== Metabolite levels in Bacillus subtilis manganese-homeostasis mutants with and without excess manganese ==

Bacillus subtilis wild-type cells (strain CU1065, derived from 168) and mutants lacking yqgC, sodA, both yqgC and sodA, or the manganese efflux pumps MneP and MneS were grown in LB and exposed to 0.15 mM manganese chloride for 60 minutes, or left untreated. sodA encodes the manganese-dependent superoxide dismutase and lies in an operon with yqgC. Cells lacking the efflux pumps cannot export surplus manganese. The study proposes that excess manganese poisons cells by displacing magnesium in the chorismate-using enzymes that make menaquinone, siderophores and tryptophan.

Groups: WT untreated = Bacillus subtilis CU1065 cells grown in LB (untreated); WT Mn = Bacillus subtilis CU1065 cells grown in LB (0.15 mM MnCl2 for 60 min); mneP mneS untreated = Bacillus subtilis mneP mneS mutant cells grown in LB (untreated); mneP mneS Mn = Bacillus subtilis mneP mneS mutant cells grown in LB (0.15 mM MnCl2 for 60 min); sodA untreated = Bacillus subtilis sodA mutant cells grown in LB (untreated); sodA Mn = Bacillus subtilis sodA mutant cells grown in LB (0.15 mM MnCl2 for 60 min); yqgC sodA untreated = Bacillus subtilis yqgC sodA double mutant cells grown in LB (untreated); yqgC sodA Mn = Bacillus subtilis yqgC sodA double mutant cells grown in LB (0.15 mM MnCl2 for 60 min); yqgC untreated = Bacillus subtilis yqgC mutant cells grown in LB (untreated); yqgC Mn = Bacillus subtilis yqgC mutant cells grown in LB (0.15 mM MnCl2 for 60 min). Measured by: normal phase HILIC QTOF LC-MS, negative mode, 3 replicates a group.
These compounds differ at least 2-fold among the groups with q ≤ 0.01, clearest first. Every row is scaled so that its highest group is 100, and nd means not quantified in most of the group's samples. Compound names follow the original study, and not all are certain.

molecule,WT untreated,WT Mn,mneP mneS untreated,mneP mneS Mn,sodA untreated,sodA Mn,yqgC sodA untreated,yqgC sodA Mn,yqgC untreated,yqgC Mn
cis-Aconitic acid,4,3,2,100,2,1,2,18,2,2
Phenylpyruvic acid,1,6,11,87,8,73,7,99,10,100
Asparagine,50,89,63,1,64,52,53,2,100,100
Methylmaleic acid,5,5,3,100,4,3,3,16,4,3
Xanthine,2,8,49,89,5,5,42,100,6,9
Citric acid,22,15,6,100,12,6,7,16,13,9
Mannitol,4,12,100,83,6,3,59,81,8,3
4-Methyl-2-oxovaleric acid,46,55,82,7,64,65,74,9,84,100
3-Methyl-2-oxovaleric acid,46,56,82,8,66,66,76,9,86,100
Propionyl adenylate,12,20,28,100,18,20,32,92,23,27
Glutamylcysteine,10,18,35,100,26,32,31,72,27,22
Alanyl-alanine,65,35,77,7,79,64,100,9,88,59
Glutamine,8,34,10,16,29,96,8,31,29,100
UDP-N-acetylmuramic acid,39,72,100,4,39,65,92,24,37,45
UDP-N-acetylglucosamine,27,83,39,5,59,100,50,13,44,68
Glyceric acid,13,48,32,11,30,90,24,9,60,100
Methylcitric acid,22,58,83,20,44,99,50,14,50,100
Hexose,15,30,43,9,54,91,39,15,60,100
Alanine,71,84,68,14,100,73,76,18,92,75
IMP,2,1,<1,4,3,3,<1,100,3,5
3-Methyl-2-oxobutyric acid,45,68,77,15,65,83,78,14,74,100
Methylmalic acid,13,19,36,100,42,41,26,47,32,42
Glycine,17,30,100,21,80,83,92,27,72,84
Aspartate 4-semialdehyde,32,37,75,15,82,50,100,15,51,23
Arabinose,16,46,66,20,89,100,72,17,97,98
Isopropylmalic acid,20,54,28,100,29,49,27,51,18,44
Pyruvic acid,18,23,18,100,17,15,14,25,17,17
3-Deoxy-D-arabino-heptulosonate 7-phosphate,34,88,100,16,23,30,76,20,18,23
ADP,45,53,58,10,67,91,50,35,68,100
Phosphoenolpyruvic acid,37,50,96,14,52,100,93,25,64,89
"6-Phosphoglucono-1,5-lactone",25,48,24,100,25,44,24,100,21,46
2-Deoxyribose,22,39,59,45,49,100,48,44,50,86
UDP,38,28,28,11,62,100,31,26,48,99
Pyroglutamic acid,22,56,65,100,39,74,53,85,55,83
4-Hydroxyglutamic acid,30,71,18,92,30,30,27,100,26,25
Galactonic acid,10,17,28,100,28,56,22,15,24,60
Adenosine,27,53,26,100,28,26,33,76,28,24
CMP,53,56,43,93,33,46,35,100,38,51
Deoxyguanosine,28,55,27,100,29,28,34,79,30,25
2'-Deoxyadenosine,36,73,95,32,71,86,68,38,79,100
Hexose bisphosphate,68,100,18,45,26,30,28,64,16,18
AICAR,32,44,71,53,58,96,73,22,53,100
GMP,66,61,51,91,40,46,40,100,41,50
4-Acetamidobutanal,26,38,48,42,76,100,59,66,62,88
Sedoheptulose 7-phosphate,44,54,29,38,27,12,35,100,35,15
Glutamic acid,34,48,71,64,57,93,71,44,55,100
Succinic semialdehyde,42,50,48,100,53,56,32,64,48,42
Malic acid,33,49,44,32,53,100,42,37,52,69
Lactic acid,33,59,100,36,51,69,78,53,52,65
Succinic acid,43,75,100,59,71,79,75,50,59,84
2-Oxoglutaric acid,42,52,47,100,54,56,34,67,51,44
2-Acetolactic acid,70,84,73,38,92,93,75,69,100,90
Hexose phosphate,58,100,45,51,46,25,70,92,47,23

Under manganese, the efflux mutant and the yqgC sodA double mutant show the largest shifts. Asparagine, UDP-N-acetylmuramic acid and UDP-N-acetylglucosamine fall to their lowest levels in these two strains, while phenylpyruvic acid, an aromatic amino acid precursor formed downstream of chorismate, rises in all manganese-treated mutants but barely in the wild type. Citric, cis-aconitic and methylmaleic acids accumulate almost only in the manganese-treated efflux mutant, and IMP rises sharply only in the manganese-treated double mutant.